Proteomes of single mouse blastocysts paused in vitro by mTOR inhibition, with L-carnitine, FOXO1 or CPT1 inhibitors [1-207 of 1245]

Mouse blastocysts were cultured from embryonic day 3.5 and held in a dormant, diapause-like state by inhibiting the growth regulator mTOR with RapaLink-1. Some embryos also received L-carnitine, which carries fatty acids into mitochondria for oxidation. Others received AS1842856, an inhibitor of the transcription factor FOXO1, with or without carnitine, or etomoxir, which blocks CPT1, the enzyme that imports long-chain fatty acids into mitochondria. Embryos were collected after 2 or 5 days of pausing, and normally developing E4.5 blastocysts serve as the non-paused reference.

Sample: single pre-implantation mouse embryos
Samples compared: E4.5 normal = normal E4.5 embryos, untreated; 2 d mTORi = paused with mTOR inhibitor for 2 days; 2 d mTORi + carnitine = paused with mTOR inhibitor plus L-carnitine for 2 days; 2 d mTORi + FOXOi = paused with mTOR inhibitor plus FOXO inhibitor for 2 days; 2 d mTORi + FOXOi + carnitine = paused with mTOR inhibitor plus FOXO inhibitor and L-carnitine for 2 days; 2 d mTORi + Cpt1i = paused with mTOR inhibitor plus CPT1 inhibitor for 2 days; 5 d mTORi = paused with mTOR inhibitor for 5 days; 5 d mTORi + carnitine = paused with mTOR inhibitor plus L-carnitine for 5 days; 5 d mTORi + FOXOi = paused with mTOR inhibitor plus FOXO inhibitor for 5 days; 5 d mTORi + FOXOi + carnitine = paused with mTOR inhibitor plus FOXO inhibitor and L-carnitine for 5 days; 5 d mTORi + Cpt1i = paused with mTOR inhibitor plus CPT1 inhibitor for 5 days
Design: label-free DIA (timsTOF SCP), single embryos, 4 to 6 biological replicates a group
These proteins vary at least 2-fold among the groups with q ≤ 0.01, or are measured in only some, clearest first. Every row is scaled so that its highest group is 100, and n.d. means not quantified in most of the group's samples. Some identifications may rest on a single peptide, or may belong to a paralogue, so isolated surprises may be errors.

symbol	accession	E4.5 normal	2 d mTORi	2 d mTORi + carnitine	2 d mTORi + FOXOi	2 d mTORi + FOXOi + carnitine	2 d mTORi + Cpt1i	5 d mTORi	5 d mTORi + carnitine	5 d mTORi + FOXOi	5 d mTORi + FOXOi + carnitine	5 d mTORi + Cpt1i
Pdlim4	P70271	14	24	7	22	16	22	34	6	80	36	100
Acaa1a	Q921H8	70	75	100	77	78	15	80	100	86	91	15
Amn	Q99JB7	17	25	29	7	3	39	94	100	4	n.d.	14
S100a13	P97352	8	12	35	42	49	21	37	78	77	100	60
Txn	P10639	21	16	20	17	18	19	100	93	88	85	70
Aldh2	P47738	11	17	43	50	96	21	16	36	74	100	25
Dnmt3b	O88509	100	35	45	15	19	35	39	40	12	7	18
Dzank1	Q8C008	19	37	31	30	26	35	73	72	100	85	76
Plod2	Q9R0B9	57	42	47	30	26	39	46	100	16	12	22
Padi6	Q8K3V4	100	62	50	67	73	67	13	19	20	26	26
Asns	Q61024	83	62	58	83	76	44	36	52	100	78	17
Isyna1	Q9JHU9	100	44	70	74	78	47	27	24	43	29	18
Ftl1	P29391	9	24	52	21	33	42	41	100	50	57	86
Abhd14b	Q8VCR7	18	57	25	30	17	40	92	69	47	48	100
Crot	Q9DC50	22	38	23	30	22	45	68	44	48	51	100
P4ha1	Q60715	45	38	52	21	25	24	51	100	15	19	19
Npl	Q9DCJ9	8	19	22	37	56	18	39	82	57	100	19
Pgam2	O70250	13	17	23	11	10	14	38	100	35	22	13
Pcna	P17918	81	77	85	87	100	76	40	45	45	42	26
Aldh18a1	Q9Z110	100	60	38	78	38	47	47	45	73	51	22
Pcyox1	Q9CQF9	21	27	42	43	36	39	73	87	76	73	100
Uchl1	Q9R0P9	90	92	75	82	94	100	22	32	33	35	35
Rflnb	Q5SVD0	86	66	54	36	46	80	72	46	19	28	100
Pdcd4	Q61823	18	67	86	68	74	82	59	64	60	71	100
Ajuba	Q91XC0	37	27	41	71	80	24	32	53	100	84	19
Utf1	Q6J1H4	75	98	100	57	52	76	89	86	38	15	47
Oas1e	A0A0J9YV76	91	72	63	71	100	95	18	37	27	40	27
Hsph1	Q61699	100	62	70	81	84	67	44	38	50	45	30
Dppa5a	Q9CQS7	100	83	70	50	55	58	41	29	23	22	38
Rab25	Q9WTL2	23	49	32	33	31	52	98	75	92	100	100
Nmrk1	Q91W63	15	23	27	33	39	23	39	46	69	100	41
Cdk1	P11440	100	58	60	50	47	59	44	48	26	29	26
Tinagl1	Q99JR5	40	31	22	24	19	56	78	45	43	44	100
Dhrs11	Q3U0B3	18	32	37	64	70	35	32	47	94	100	56
Psat1	Q99K85	100	51	33	65	43	47	32	27	41	26	20
Dab2	P98078	41	63	71	43	38	66	96	100	27	38	70
Gk	Q64516	20	30	42	34	41	23	66	100	49	100	43
Rab11fip1	Q9D620	44	44	40	35	29	52	77	41	28	26	100
Anxa5	P48036	23	28	45	33	37	27	54	100	46	81	58
Mfge8	P21956	9	13	57	58	100	57	48	55	78	90	17
Efnb1	P52795	32	46	19	35	14	41	80	28	40	29	100
Cotl1	Q9CQI6	20	24	30	19	24	33	52	100	31	24	24
Pcbd1	P61458	21	30	35	16	21	29	74	100	19	22	26
Pygb	Q8CI94	29	49	37	33	20	43	100	56	54	43	66
Tubb2a	Q7TMM9	100	67	62	70	79	78	30	28	44	56	47
Akap12	Q9WTQ5	35	40	40	65	45	32	35	36	100	56	21
Hspb1	P14602	21	58	46	18	18	42	100	75	34	10	19
Atp5mg	Q9CPQ8	22	93	89	100	93	86	28	41	48	44	36
Dut	Q9CQ43	100	63	84	71	92	70	34	39	35	34	23
Lad1	P57016	30	37	47	42	44	41	71	100	79	86	72
Gpcpd1	Q8C0L9	63	75	83	30	49	56	67	100	15	64	84
Oxct1	Q9D0K2	51	45	77	78	100	43	24	45	38	48	23
Slc7a5	Q9Z127	100	68	53	65	40	52	47	40	45	36	18
Lrrc20	Q8CI70	25	19	22	37	26	23	30	31	100	81	37
Cnn3	Q9DAW9	100	82	84	61	68	73	56	54	25	36	51
Morf4l2	Q9R0Q4	35	37	38	80	56	27	42	41	100	86	36
Fn1	P11276	31	16	23	21	39	15	14	18	100	39	12
Marcksl1	P28667	89	93	36	48	39	99	77	27	43	29	100
Gsta1	P13745	55	91	25	18	12	77	55	48	15	14	100
Syne3	Q4FZC9	48	58	45	22	25	47	84	70	16	42	100
Anxa4	P97429	35	34	16	36	30	66	65	43	92	67	100
Tubb6	Q922F4	100	88	82	81	93	97	36	43	33	38	44
Aldh1l1	Q8R0Y6	22	31	68	36	52	23	38	100	44	68	27
Prss59	Q9D9G7	100	92	82	94	97	51	25	26	12	n.d.	11
Ncapd2	Q8K2Z4	98	78	100	93	84	91	44	64	34	36	27
S100a10	P08207	80	100	53	54	40	85	36	34	27	16	56
Adss1	P28650	13	29	29	32	33	57	44	40	62	58	100
Maoa	Q64133	22	25	36	13	25	19	45	100	17	29	34
Alpg	P24823	100	56	67	50	92	44	31	39	20	23	15
Acox1	Q9R0H0	24	32	46	41	57	93	14	24	36	47	100
Bcat1	P24288	100	53	56	67	59	46	26	31	52	31	21
Sarg	Q8BI29	47	61	37	31	32	100	96	88	31	22	81
Abca3	Q8R420	19	43	44	33	22	43	88	50	51	46	100
Dnaja1	P63037	100	65	59	77	64	61	34	39	50	37	30
Gchfr	P99025	13	26	25	26	37	41	85	32	51	55	100
Myo18a	Q9JMH9	31	32	39	49	48	34	56	55	100	71	56
Ahnak	E9Q616	41	57	32	67	51	64	79	45	90	74	100
Bcat2	O35855	44	70	76	100	98	41	26	51	47	45	22
Kif2c	Q922S8	100	68	67	60	56	70	27	58	22	14	n.d.
Csf3r	P40223	61	72	39	45	52	73	67	17	27	43	100
Timd6	A0A0B4J1F6	100	61	54	60	58	84	88	56	19	58	99
Reps2	Q80XA6	47	35	16	20	17	34	100	30	34	25	82
Eomes	O54839	100	70	28	26	20	60	50	46	n.d.	24	54
Hprt1	P00493	61	75	75	100	85	63	27	28	41	42	28
Decr1	Q9CQ62	26	33	38	31	37	41	60	84	52	82	100
Rhox9	Q9EQM5	n.d.	n.d.	23	11	45	n.d.	n.d.	n.d.	100	27	n.d.
Snrpd2	P62317	27	82	84	86	100	69	25	29	32	26	30
Matn2	O08746	22	100	67	78	61	78	14	29	22	16	24
Pfkl	P12382	29	38	38	31	29	50	93	100	61	64	60
Abcd1	P48410	18	35	18	30	18	34	71	39	39	41	100
Aass	Q99K67	100	69	62	79	96	63	31	39	38	74	47
Pla2g4c	Q64GA5	100	78	62	77	86	88	26	35	33	54	43
Lgals3	P16110	32	27	26	34	37	30	57	64	59	100	68
Endod1	Q8C522	20	26	38	45	42	29	33	44	100	82	34
Ckap4	Q8BMK4	54	59	67	37	35	54	97	100	34	30	42
Eif5a	P63242	78	87	90	89	88	100	41	55	41	47	38
Caprin1	Q60865	100	66	57	57	48	57	48	44	43	36	44
Reep6	Q9JM62	100	38	30	29	25	27	28	35	63	42	15
Prxl2a	Q9CYH2	42	89	29	20	23	56	56	45	23	34	100
Bdh1	Q80XN0	63	68	72	100	98	50	20	24	51	58	33
Map2k1	P31938	21	29	36	15	10	7	28	19	97	36	100
Itga5	P11688	78	76	37	45	29	70	100	65	68	43	98
Ndufv3	Q3U422	31	46	51	60	51	40	71	65	87	100	81
Bhmt	O35490	100	55	72	74	90	83	22	26	36	53	54
Mvp	Q9EQK5	38	64	47	45	41	53	100	74	73	67	75
Tubb4b	P68372	100	86	74	82	76	90	45	40	49	46	58
Foxk1	P42128	80	68	59	34	34	64	100	83	44	44	89
Ahcyl2	Q68FL4	47	49	36	41	26	45	81	66	75	61	100
Slc6a8	Q8VBW1	57	75	28	73	32	67	100	45	63	25	71
Cubn	Q9JLB4	27	44	52	19	11	61	63	100	n.d.	n.d.	32
Gnpda1	O88958	38	57	54	71	60	61	81	72	98	95	100
Ech1	O35459	22	20	42	26	45	50	32	64	36	50	100
Mapk3	Q63844	38	48	45	33	35	44	80	100	45	37	56
Tmem59	Q9QY73	19	37	22	23	24	39	97	38	40	23	100
Dusp9	Q7TNL7	33	30	18	43	20	26	41	37	100	33	45
Krt7	Q9DCV7	47	49	33	25	35	55	78	54	38	47	100
Ppil1	Q9D0W5	73	87	81	100	93	83	33	28	43	39	38
Cstb	Q62426	26	52	50	45	54	58	85	55	67	64	100
Nnt	Q61941	17	23	27	51	44	26	40	58	91	100	68
Rap2c	Q8BU31	37	35	37	63	63	39	50	51	95	100	43
Asl	Q91YI0	37	60	51	49	50	54	88	81	100	94	80
Slc25a24	Q8BMD8	24	40	47	38	40	49	67	91	55	100	82
Maff	O54791	48	56	61	14	25	65	91	77	41	69	100
Txndc17	Q9CQM5	51	43	53	44	45	47	93	100	82	73	80
Dnmt3l	Q9CWR8	100	85	89	49	43	62	78	82	45	41	36
Alpl	P09242	25	51	70	83	100	56	42	41	47	45	23
Pcbp1	P60335	100	78	70	93	79	88	53	43	62	53	56
Crym	O54983	35	26	19	21	26	37	36	18	20	29	100
Psmb1	O09061	71	98	85	94	100	93	37	40	51	51	51
Oat	P29758	44	39	93	36	60	42	42	100	34	25	24
Q91Z58	Q91Z58	34	47	68	50	70	70	74	82	48	76	100
Acot8	P58137	26	31	34	29	37	51	56	49	46	45	100
Fkbp8	O35465	79	74	100	59	78	66	37	69	38	39	43
Lsm2	O35900	82	90	90	94	100	94	52	40	50	52	59
Mospd1	Q8VEL0	24	38	50	64	45	52	46	85	69	100	96
Amot	Q8VHG2	n.d.	14	27	27	25	35	24	25	98	100	29
Adh1	P00329	17	83	52	67	56	50	100	69	72	87	83
Galnt2	Q6PB93	40	42	43	20	n.d.	30	83	100	27	n.d.	n.d.
Rpl36	P47964	53	85	78	86	100	60	33	26	26	24	14
Tacc3	Q9JJ11	100	40	60	27	36	36	51	48	41	24	21
Hk1	P17710	25	32	40	36	42	24	41	61	100	62	22
Atp6v0a1	Q9Z1G4	18	20	32	20	22	22	41	100	22	29	n.d.
Pbdc1	Q9D0B6	54	35	39	42	34	40	91	77	100	90	82
Aldh3b2	E9Q3E1	40	42	23	27	21	58	66	29	38	39	100
Aldoc	P05063	n.d.	24	40	24	30	27	39	100	52	78	52
Psph	Q99LS3	100	53	34	71	35	53	43	27	52	30	26
Uap1l1	Q3TW96	33	54	64	60	56	55	69	100	79	75	73
Atp6v1d	P57746	37	77	64	67	58	66	67	96	81	100	91
Hspa2	P17156	38	28	45	29	37	36	38	72	100	87	40
Gusb	P12265	32	28	27	34	28	38	43	56	89	100	43
Rpia	P47968	49	57	44	51	39	54	93	59	71	79	100
Mat2a	Q3THS6	59	72	69	100	65	49	35	48	59	42	38
Myof	Q69ZN7	34	64	62	62	61	60	97	87	83	95	100
Acox3	Q9EPL9	25	52	28	42	33	45	53	42	64	55	100
Anxa11	P97384	39	61	92	69	100	57	54	82	68	93	63
G3bp2	P97379	100	68	84	71	67	61	44	48	40	38	39
Ppp1cc	P63087	59	84	89	100	100	80	37	51	53	52	37
Gabarapl2	P60521	63	68	95	73	85	91	71	65	26	60	100
Bud23	Q9CY21	96	87	88	73	100	87	33	39	39	38	41
Lrp2	A2ARV4	34	24	57	29	31	30	51	100	16	19	17
Gm6133	B2RY53	74	59	83	86	100	81	n.d.	n.d.	n.d.	28	n.d.
Rps15a	P62245	54	100	96	98	76	80	31	36	38	30	32
Ablim1	Q8K4G5	20	19	22	41	51	31	50	33	63	100	n.d.
Lima1	Q9ERG0	43	56	53	55	55	62	70	71	66	71	100
Cfl1	P18760	68	96	85	93	97	100	30	41	53	45	44
Satb1	Q60611	100	63	44	33	40	74	53	48	30	42	63
Pakap	O54931	24	26	33	32	56	24	31	54	54	100	n.d.
Lrpprc	Q6PB66	67	68	77	100	95	66	38	43	68	63	40
Enpep	P16406	70	69	85	50	57	79	59	100	31	37	27
Tmsb4x	P20065	25	74	48	41	49	54	84	82	62	89	100
Snrpe	P62305	64	100	85	95	88	100	33	28	50	41	45
Nars1	Q8BP47	94	84	64	100	74	77	36	53	59	52	34
Ppp1r13l	Q5I1X5	48	55	56	45	59	67	82	98	71	100	99
Bpgm	P15327	99	79	65	86	100	90	15	41	45	81	53
Cars1	Q9ER72	77	71	56	93	65	51	57	60	100	76	36
Bub3	Q9WVA3	100	84	86	91	82	85	53	47	62	55	49
Calcoco1	Q8CGU1	55	54	86	28	35	61	73	100	33	47	67
Gmps	Q3THK7	100	72	73	82	83	82	49	59	62	53	51
Rbpms2	Q8VC52	65	58	100	84	99	62	48	66	94	73	30
Rabep1	O35551	44	55	48	68	61	59	86	53	88	100	100
Snap91	Q61548	60	56	19	20	23	100	43	24	28	34	82
Mvk	Q9R008	37	46	54	27	34	50	59	100	40	59	50
Dbi	P31786	36	51	32	48	37	61	73	40	87	79	100
Ddi2	A2ADY9	67	65	53	47	41	62	70	71	50	66	100
Sun2	Q8BJS4	85	72	43	37	21	100	63	57	34	37	95
Pgk2	P09041	46	41	37	51	47	52	57	79	100	81	57
Septin9	Q80UG5	41	45	31	62	36	72	84	47	93	56	100
Atp5mj	P56379	27	100	67	66	75	39	17	18	23	21	16
Stard4	Q99JV5	28	41	48	21	42	34	75	100	66	94	42
Renbp	P82343	28	53	33	68	38	68	100	74	100	79	71
Acss1	Q99NB1	33	40	49	77	64	32	49	41	100	96	55
Rpa1	Q8VEE4	90	64	100	85	93	62	45	63	66	56	35
Cdkn2aipnl	Q9D211	100	70	51	69	56	35	44	47	59	48	25
Plekha1	Q8BUL6	45	29	31	57	62	37	69	52	n.d.	100	38
Nagk	Q9QZ08	33	47	56	41	62	52	63	100	59	95	75
Hsd17b4	P51660	47	44	47	55	52	78	46	56	53	60	100
Kyat1	Q8BTY1	13	19	n.d.	23	n.d.	26	70	16	100	45	55
Slc25a12	Q8BH59	30	19	30	38	25	32	32	33	100	47	40
Wnk2	Q3UH66	46	66	52	46	46	65	77	64	44	57	100
Ldlrap1	Q8C142	31	42	16	31	19	66	45	24	31	68	100
Lamb2	Q61292	34	40	44	42	40	40	77	69	100	71	70
Chrac1	Q9JKP8	100	79	51	63	38	64	54	47	53	33	45
Slc15a2	Q9ES07	97	100	89	40	21	58	31	13	15	22	52
Psd4	Q8BLR5	38	32	26	30	24	51	59	55	63	50	100
Nucb2	P81117	82	62	29	44	45	57	100	62	58	24	67
Fscn1	Q61553	65	87	100	70	73	86	55	61	39	32	27
Atp6ap2	Q9CYN9	32	44	53	68	74	49	58	62	97	100	55

Proliferation, pluripotency and early-embryo proteins such as PCNA, Dppa5a, Padi6 and Uchl1 are higher in normal E4.5 and 2-day embryos than after 5 days of pausing, and Dnmt3b is highest in E4.5 embryos. Thioredoxin rises at 5 days. Together these fit progressive entry into dormancy. The peroxisomal thiolase Acaa1a, a fatty acid oxidation enzyme, is much lower in both etomoxir-treated groups than in all others.